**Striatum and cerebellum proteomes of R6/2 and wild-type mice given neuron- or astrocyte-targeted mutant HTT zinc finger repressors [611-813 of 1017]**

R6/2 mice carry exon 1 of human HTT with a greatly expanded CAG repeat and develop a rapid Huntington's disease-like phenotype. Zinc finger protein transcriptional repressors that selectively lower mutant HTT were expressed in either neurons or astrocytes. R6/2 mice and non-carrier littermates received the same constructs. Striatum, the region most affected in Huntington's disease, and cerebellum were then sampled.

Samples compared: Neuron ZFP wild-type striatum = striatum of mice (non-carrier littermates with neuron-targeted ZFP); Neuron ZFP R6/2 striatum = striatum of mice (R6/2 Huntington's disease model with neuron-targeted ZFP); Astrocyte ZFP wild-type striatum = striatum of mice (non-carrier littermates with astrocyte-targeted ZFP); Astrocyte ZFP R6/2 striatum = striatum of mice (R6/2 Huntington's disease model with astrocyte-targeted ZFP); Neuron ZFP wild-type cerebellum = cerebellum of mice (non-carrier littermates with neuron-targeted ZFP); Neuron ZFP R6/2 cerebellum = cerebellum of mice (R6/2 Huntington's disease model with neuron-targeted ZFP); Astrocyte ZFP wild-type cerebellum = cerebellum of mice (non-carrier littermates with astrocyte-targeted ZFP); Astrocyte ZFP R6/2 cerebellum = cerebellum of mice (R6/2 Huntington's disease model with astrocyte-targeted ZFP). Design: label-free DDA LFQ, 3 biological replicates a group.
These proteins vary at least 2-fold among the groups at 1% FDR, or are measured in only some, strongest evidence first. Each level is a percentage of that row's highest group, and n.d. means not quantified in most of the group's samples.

gene	name	Neuron ZFP wild-type striatum	Neuron ZFP R6/2 striatum	Astrocyte ZFP wild-type striatum	Astrocyte ZFP R6/2 striatum	Neuron ZFP wild-type cerebellum	Neuron ZFP R6/2 cerebellum	Astrocyte ZFP wild-type cerebellum	Astrocyte ZFP R6/2 cerebellum
Ptbp2	Polypyrimidine tract-binding protein 2	48	35	48	61	80	81	69	100
Rpl9	Large ribosomal subunit protein uL6	n.d.	26	29	28	48	100	n.d.	62
Ndufs2	NADH dehydrogenase [ubiquinone] iron-sulfur protein 2, mitochondrial	45	69	69	62	100	94	85	79
Pdia6	Protein disulfide-isomerase A6	100	47	74	49	45	55	57	38
Qdpr	Dihydropteridine reductase	85	73	100	71	65	62	96	47
Me1	NADP-dependent malic enzyme	n.d.	31	28	38	67	45	60	100
Tubb3	Tubulin beta-3 chain	100	87	73	75	51	42	58	48
Ddx17	Probable ATP-dependent RNA helicase DDX17	55	41	35	n.d.	84	77	100	63
Marcks	Myristoylated alanine-rich C-kinase substrate	60	41	39	57	62	100	40	90
Hspa5	Endoplasmic reticulum chaperone BiP	100	55	65	48	58	60	82	61
Gprin3	G protein-regulated inducer of neurite outgrowth 3	55	35	100	n.d.	n.d.	n.d.	n.d.	n.d.
Lgi3	Leucine-rich repeat LGI family member 3	n.d.	n.d.	31	n.d.	100	43	68	60
Coro2b	Coronin-2B	45	51	74	38	100	94	88	70
Pitpnm1	Membrane-associated phosphatidylinositol transfer protein 1	74	46	56	75	88	54	100	33
Rab14	Ras-related protein Rab-14	37	75	71	79	74	100	58	100
Pafah1b2	Platelet-activating factor acetylhydrolase IB subunit alpha2	36	75	66	78	70	55	100	94
Pcca	Propionyl-CoA carboxylase alpha chain, mitochondrial	58	100	72	100	61	39	80	55
Cops3	COP9 signalosome complex subunit 3	34	64	100	41	61	74	76	92
Tspan7	Tetraspanin-7	27	n.d.	100	n.d.	n.d.	n.d.	n.d.	n.d.
Ppib	Peptidyl-prolyl cis-trans isomerase B	37	56	41	42	100	84	62	75
Hnrnpd	Heterogeneous nuclear ribonucleoprotein D0	62	65	45	46	65	69	63	100
Psmc6	26S proteasome regulatory subunit 10B	46	100	67	78	71	28	98	53
Nipsnap1	Protein NipSnap homolog 1	90	100	70	72	63	54	47	57
Ngef	Ephexin-1	100	53	82	35	n.d.	n.d.	n.d.	n.d.
Rpl24	Large ribosomal subunit protein eL24	56	54	50	45	100	94	70	98
Cplx2	Complexin-2	99	77	80	38	66	44	100	50
Prdx5	Peroxiredoxin-5, mitochondrial	86	64	45	45	63	57	100	51
Pdxp	Chronophin	84	99	90	100	80	45	57	57
Cbx3	Chromobox protein homolog 3	42	51	40	53	62	100	65	80
Ak1	Adenylate kinase isoenzyme 1	76	49	68	42	75	58	100	50
Ilf2	Interleukin enhancer-binding factor 2	64	60	34	70	84	100	62	84
Rps15a	Small ribosomal subunit protein uS8	100	40	47	48	49	61	40	68
Pdhx	Pyruvate dehydrogenase protein X component, mitochondrial	100	54	66	63	52	66	51	34
Samm50	Sorting and assembly machinery component 50 homolog	32	80	81	68	91	100	46	71
Sorbs1	Sorbin and SH3 domain-containing protein 1	100	40	49	n.d.	33	n.d.	48	39
Chmp4b	Charged multivesicular body protein 4b	41	59	86	55	90	98	76	100
Acly	ATP-citrate synthase	80	68	100	61	72	46	87	63
Rab21	Ras-related protein Rab-21	n.d.	30	n.d.	42	64	54	41	100
Sgip1	SH3-containing GRB2-like protein 3-interacting protein 1	100	92	71	79	39	59	52	41
Pdcd5	Programmed cell death protein 5	93	63	54	n.d.	89	43	100	37
Acot7	Cytosolic acyl coenzyme A thioester hydrolase	31	55	87	68	69	57	100	83
Srpk2	SRSF protein kinase 2	76	71	65	63	47	100	34	70
Ehd3	EH domain-containing protein 3	95	85	100	93	49	39	87	51
Mag	Myelin-associated glycoprotein	92	49	100	53	78	51	96	57
Myh9	Myosin-9	76	65	47	46	93	67	100	91
Asrgl1	Isoaspartyl peptidase/L-asparaginase	62	40	46	48	70	75	100	66
Farsa	Phenylalanine--tRNA ligase alpha subunit	48	62	30	54	77	58	61	100
Acadm	Medium-chain specific acyl-CoA dehydrogenase, mitochondrial	68	80	29	64	63	66	100	89
Phyhip	Phytanoyl-CoA hydroxylase-interacting protein	72	84	95	48	100	63	75	74
Psmc3	26S proteasome regulatory subunit 6A	100	65	43	85	37	36	56	47
Ak3	GTP:AMP phosphotransferase AK3, mitochondrial	61	60	39	51	90	100	61	66
Glyr1	Cytokine-like nuclear factor N-PAC	n.d.	n.d.	n.d.	n.d.	66	98	32	100
Iars2	Isoleucine--tRNA ligase, mitochondrial	33	97	80	53	100	75	85	79
Bsg	Basigin	38	54	72	51	100	71	75	62
Fth1	Ferritin heavy chain	73	100	66	66	41	43	55	57
Gmfb	Glia maturation factor beta	79	55	47	37	92	100	74	86
Dbt	Lipoamide acyltransferase component of branched-chain alpha-keto acid dehydrogenase complex, mitochondrial	76	100	63	73	32	37	80	36
Nrcam	Neuronal cell adhesion molecule	100	53	92	37	53	52	55	57
Napa	Alpha-soluble NSF attachment protein	42	56	95	48	100	83	69	90
Nop56	Nucleolar protein 56	38	42	n.d.	n.d.	78	100	39	68
Snrpd2	Small nuclear ribonucleoprotein Sm D2	71	40	42	n.d.	83	100	50	89
Ppp2cb	Serine/threonine-protein phosphatase 2A catalytic subunit beta isoform	n.d.	100	n.d.	n.d.	35	n.d.	n.d.	55
Gnl1	Guanine nucleotide-binding protein-like 1	65	50	44	42	68	100	47	60
Ndufab1	Acyl carrier protein, mitochondrial	41	67	61	55	58	61	100	93
Hnrnpk	Heterogeneous nuclear ribonucleoprotein K	60	50	59	53	72	96	70	100
Kctd12	BTB/POZ domain-containing protein KCTD12	53	50	59	46	78	69	100	48
Dync1i2	Cytoplasmic dynein 1 intermediate chain 2	63	64	79	56	41	100	29	67
Ywhab	14-3-3 protein beta/alpha	69	47	62	49	71	100	59	78
Coro7	Coronin-7	100	56	80	50	n.d.	n.d.	31	n.d.
Mtfr1l	Mitochondrial fission regulator 1-like	100	79	76	80	39	72	61	33
Gnb4	Guanine nucleotide-binding protein subunit beta-4	100	42	n.d.	33	43	n.d.	35	42
Rpl22l1	Ribosomal protein eL22-like 1	n.d.	n.d.	n.d.	n.d.	64	95	42	100
Eif3d	Eukaryotic translation initiation factor 3 subunit D	53	52	31	34	75	58	36	100
Scrn1	Secernin-1	88	74	100	91	46	67	64	73
Praf2	PRA1 family protein 2	100	50	49	61	n.d.	36	n.d.	n.d.
Fech	Ferrochelatase, mitochondrial	47	77	45	69	52	35	100	57
Ptms	Parathymosin	63	31	100	33	n.d.	78	n.d.	28
Uqcrh	Cytochrome b-c1 complex subunit 6, mitochondrial	100	70	73	81	75	72	34	86
Shank2	SH3 and multiple ankyrin repeat domains protein 2	100	60	46	60	44	n.d.	69	n.d.
Pea15	Astrocytic phosphoprotein PEA-15	36	43	37	39	100	63	92	89
Timm22	Mitochondrial import inner membrane translocase subunit Tim22	n.d.	72	56	100	n.d.	34	n.d.	n.d.
Ndrg3	Protein NDRG3	49	46	67	54	94	88	70	100
Dek	Protein DEK	n.d.	31	n.d.	n.d.	53	74	64	100
Ctsb	Cathepsin B	n.d.	n.d.	41	n.d.	78	91	n.d.	100
Atp6v1g2	V-type proton ATPase subunit G 2	98	70	100	78	46	38	79	47
Atp5po	ATP synthase peripheral stalk subunit OSCP, mitochondrial	100	75	70	67	57	50	78	48
Cpe	Carboxypeptidase E	69	80	100	92	47	57	70	55
Map7	Ensconsin	85	51	100	53	n.d.	n.d.	n.d.	n.d.
Nebl	LIM zinc-binding domain-containing Nebulette	72	51	87	39	86	63	100	70
Pck2	Phosphoenolpyruvate carboxykinase [GTP], mitochondrial	60	73	32	86	74	49	100	69
Cirbp	Cold-inducible RNA-binding protein	n.d.	43	64	66	32	100	30	72
Adss1	Adenylosuccinate synthetase isozyme 1	52	32	39	56	52	44	100	59
Mybbp1a	Myb-binding protein 1A	n.d.	n.d.	n.d.	n.d.	45	100	43	87
Ndufb9	NADH dehydrogenase [ubiquinone] 1 beta subcomplex subunit 9	100	60	58	67	61	42	74	40
Vps4a	Vacuolar protein sorting-associated protein 4A	82	99	n.d.	100	36	n.d.	95	81
Trim2	Tripartite motif-containing protein 2	89	84	100	70	71	46	73	45
Khsrp	Far upstream element-binding protein 2	74	70	51	46	98	100	91	99
Pls3	Plastin-3	39	31	30	40	63	45	100	66
Iqsec1	IQ motif and SEC7 domain-containing protein 1	100	72	92	62	63	51	64	43
Fau	Ubiquitin-like FUBI-ribosomal protein eS30 fusion protein	48	61	39	41	56	100	51	58
Cox5a	Cytochrome c oxidase subunit 5A, mitochondrial	74	62	58	46	75	65	100	55
Cdv3	Protein CDV3	75	n.d.	52	n.d.	28	100	32	29
Mthfd1	C-1-tetrahydrofolate synthase, cytoplasmic	66	40	42	58	76	41	100	65
Hspa1a/Hspa1b	Heat shock 70 kDa protein 1A	69	50	64	n.d.	39	n.d.	100	34
Ehd4	EH domain-containing protein 4	n.d.	63	n.d.	86	60	n.d.	100	41
Gabbr2	Gamma-aminobutyric acid type B receptor subunit 2	n.d.	52	45	n.d.	100	68	46	29
Hint3	Adenosine 5'-monophosphoramidase HINT3	100	62	40	54	67	40	65	32
Cacnb4	Voltage-dependent L-type calcium channel subunit beta-4	90	88	64	68	100	54	93	45
Myef2	Myelin expression factor 2	100	54	41	57	43	61	72	43
Tpm1	Tropomyosin alpha-1 chain	100	58	63	n.d.	40	41	81	68
Cap2	Adenylyl cyclase-associated protein 2	84	82	100	62	56	47	52	53
Xpo1	Exportin-1	n.d.	42	37	32	58	67	40	100
Aldh3a2	Aldehyde dehydrogenase family 3 member A2	n.d.	42	n.d.	35	100	65	75	81
Btbd8	BTB/POZ domain-containing protein 8	73	41	100	n.d.	n.d.	n.d.	n.d.	n.d.
Kif2a	Kinesin-like protein KIF2A	89	77	100	98	65	42	89	73
Diras2	GTP-binding protein Di-Ras2	51	58	100	59	63	74	42	61
Nnt	NAD(P) transhydrogenase, mitochondrial	79	n.d.	100	n.d.	42	n.d.	47	n.d.
Sdhc	Succinate dehydrogenase cytochrome b560 subunit, mitochondrial	n.d.	n.d.	32	n.d.	51	100	44	60
Eif3c	Eukaryotic translation initiation factor 3 subunit C	55	47	n.d.	42	100	57	86	87
Ogt	UDP-N-acetylglucosamine--peptide N-acetylglucosaminyltransferase 110 kDa subunit	93	89	100	74	58	34	62	66
Mgst3	Glutathione S-transferase 3, mitochondrial	n.d.	61	52	62	51	100	30	79
Cttnbp2	Cortactin-binding protein 2	100	88	86	64	35	n.d.	n.d.	n.d.
Ncald	Neurocalcin-delta	86	59	100	60	68	54	41	90
Skp1	S-phase kinase-associated protein 1	32	45	64	n.d.	54	100	47	64
Rhog	Rho-related GTP-binding protein RhoG	100	63	86	65	68	40	86	60
Sh3glb1	Endophilin-B1	83	75	67	84	41	n.d.	100	29
Abi1	Abl interactor 1	100	81	85	67	52	54	49	44
Dnajc5	DnaJ homolog subfamily C member 5	100	55	61	42	75	95	44	85
Rap2a	Ras-related protein Rap-2a	60	60	100	61	39	32	n.d.	n.d.
Gpd2	Glycerol-3-phosphate dehydrogenase, mitochondrial	76	93	72	100	62	57	77	50
Mog	Myelin-oligodendrocyte glycoprotein	59	56	100	70	45	41	78	53
Gclc	Glutamate--cysteine ligase catalytic subunit	94	61	80	100	71	41	51	59
Hint1	Adenosine 5'-monophosphoramidase HINT1	100	90	43	54	85	90	97	66
Ddah1	N(G),N(G)-dimethylarginine dimethylaminohydrolase 1	100	47	77	77	62	81	66	63
Nars1	Asparagine--tRNA ligase, cytoplasmic	44	65	63	71	100	80	92	99
Kif3b	Kinesin-like protein KIF3B	100	n.d.	88	n.d.	n.d.	n.d.	34	n.d.
Srgap3	SLIT-ROBO Rho GTPase-activating protein 3	100	85	66	61	44	33	55	41
Dnaja1	DnaJ homolog subfamily A member 1	98	69	100	96	46	n.d.	75	49
Cacng8	Voltage-dependent calcium channel gamma-8 subunit	39	75	85	100	n.d.	n.d.	n.d.	n.d.
Ndufa3	NADH dehydrogenase [ubiquinone] 1 alpha subcomplex subunit 3	n.d.	62	100	73	n.d.	45	n.d.	56
Gars1	Glycine--tRNA ligase	79	45	37	43	77	85	100	60
Fabp3	Fatty acid-binding protein, heart	100	70	49	54	57	41	45	52
Tardbp	TAR DNA-binding protein 43	45	60	48	81	71	100	82	86
Oxr1	Oxidation resistance protein 1	79	71	100	61	54	48	50	46
Scamp1	Secretory carrier-associated membrane protein 1	75	100	49	100	40	99	45	80
Afg3l2	Mitochondrial inner membrane m-AAA protease component AFG3L2	100	98	76	98	60	43	71	51
Ndufa6	NADH dehydrogenase [ubiquinone] 1 alpha subcomplex subunit 6	64	73	82	43	89	88	88	100
Tomm40	Mitochondrial import receptor subunit TOM40 homolog	33	76	72	100	43	49	n.d.	67
Cdc42ep4	Cdc42 effector protein 4	n.d.	n.d.	33	n.d.	75	100	71	44
Actr3b	Actin-related protein 3B	66	90	100	68	66	n.d.	36	41
Akap7	A-kinase anchor protein 7 isoform alpha	79	78	n.d.	100	54	n.d.	34	61
Prrt3	Proline-rich transmembrane protein 3	100	42	90	44	n.d.	n.d.	n.d.	n.d.
Slc17a7	Vesicular glutamate transporter 1	64	71	97	67	63	100	42	67
Hagh	Hydroxyacylglutathione hydrolase, mitochondrial	81	80	96	100	52	88	42	61
Ndufb2	NADH dehydrogenase [ubiquinone] 1 beta subcomplex subunit 2, mitochondrial	87	67	54	100	36	61	36	41
Cdc37	Hsp90 co-chaperone Cdc37	100	76	84	99	65	69	76	39
Srgap2	SLIT-ROBO Rho GTPase-activating protein 2	51	61	38	n.d.	88	51	100	55
Nlgn3	Neuroligin-3	81	100	91	98	81	39	55	42
Omg	Oligodendrocyte-myelin glycoprotein	100	63	61	70	47	51	40	49
Adam23	Disintegrin and metalloproteinase domain-containing protein 23	94	64	100	80	77	65	85	45
Map4	Microtubule-associated protein 4	56	52	63	75	49	100	68	55
Cyb5b	Cytochrome b5 type B	47	75	62	100	66	55	56	89
Sv2c	Synaptic vesicle glycoprotein 2C	68	36	100	n.d.	n.d.	n.d.	n.d.	n.d.
Oat	Ornithine aminotransferase, mitochondrial	49	75	46	67	89	76	100	77
Epm2aip1	EPM2A-interacting protein 1	37	n.d.	n.d.	n.d.	100	61	72	64
H2ac21	Histone H2A type 2-B	n.d.	n.d.	n.d.	n.d.	n.d.	100	49	46
Ipo7	Importin-7	n.d.	n.d.	48	n.d.	100	39	35	78
Actr1a	Alpha-centractin	77	68	68	78	85	100	37	90
Lrrc47	Leucine-rich repeat-containing protein 47	100	76	39	65	n.d.	n.d.	47	35
Klc1	Kinesin light chain 1	100	63	58	55	58	54	88	41
Ptpn5	Tyrosine-protein phosphatase non-receptor type 5	100	44	75	n.d.	n.d.	n.d.	n.d.	n.d.
Gria3	Glutamate receptor 3	43	100	86	n.d.	47	n.d.	52	n.d.
Sgtb	Small glutamine-rich tetratricopeptide repeat-containing protein beta	n.d.	37	100	n.d.	20	n.d.	n.d.	n.d.
Mrps5	Small ribosomal subunit protein uS5m	n.d.	n.d.	51	n.d.	47	100	34	75
Lap3	Cytosol aminopeptidase	100	70	70	76	55	40	69	47
Nckipsd	NCK-interacting protein with SH3 domain	71	79	71	n.d.	100	34	75	66
Sumo2	Small ubiquitin-related modifier 2	63	59	34	69	71	85	67	100
Fahd2a	Oxaloacetate tautomerase Fahd2a, mitochondrial	58	72	42	100	58	55	51	75
Ppm1e	Protein phosphatase 1E	81	96	100	73	53	50	48	45
Gart	Trifunctional purine biosynthetic protein adenosine-3	100	85	93	76	82	36	94	65
Pitpnm2	Membrane-associated phosphatidylinositol transfer protein 2	71	34	100	n.d.	n.d.	n.d.	n.d.	n.d.
Mtmr1	Phosphatidylinositol-3-phosphate phosphatase MTMR1	99	78	58	100	60	n.d.	37	n.d.
Cox7c	Cytochrome c oxidase subunit 7C, mitochondrial	n.d.	n.d.	52	n.d.	96	89	100	73
Timm13	Mitochondrial import inner membrane translocase subunit Tim13	n.d.	60	38	n.d.	100	78	87	79
Pak3	Serine/threonine-protein kinase PAK 3	100	83	72	82	53	n.d.	56	40
Gnb5	Guanine nucleotide-binding protein subunit beta-5	66	86	100	62	70	69	40	44
Slc7a5	Large neutral amino acids transporter small subunit 1	n.d.	49	n.d.	n.d.	47	100	36	n.d.
Rad23b	UV excision repair protein RAD23 homolog B	100	86	40	n.d.	84	89	75	77
Ablim1	Actin-binding LIM protein 1	63	37	55	n.d.	92	61	100	57
Dlg1	Disks large homolog 1	100	78	92	75	75	46	90	60
Rgs7	Regulator of G-protein signaling 7	100	74	75	63	59	55	49	41
Hexb	Beta-hexosaminidase subunit beta	68	100	57	78	42	n.d.	43	40
Pgd	6-phosphogluconate dehydrogenase, decarboxylating	52	67	44	45	65	68	100	89
Ppp3r1	Calcineurin subunit B type 1	64	75	100	38	68	51	52	48
Cd81	CD81 antigen	n.d.	42	n.d.	53	100	84	51	63
Sugt1	Protein SGT1 homolog	81	63	100	72	51	49	61	43
Gpc1	Glypican-1	100	96	99	57	n.d.	n.d.	n.d.	43
Ddb1	DNA damage-binding protein 1	35	49	62	47	100	75	85	71
Madd	MAP kinase-activating death domain protein	69	83	100	41	75	45	82	57
Znf771	Zinc finger protein 771	n.d.	n.d.	n.d.	n.d.	17	n.d.	27	100
Atox1	Copper transport protein ATOX1	54	57	47	41	99	71	100	84
Csde1	Cold shock domain-containing protein E1	79	66	100	87	35	59	73	52
Nrxn1	Neurexin-1	n.d.	51	100	57	86	n.d.	61	41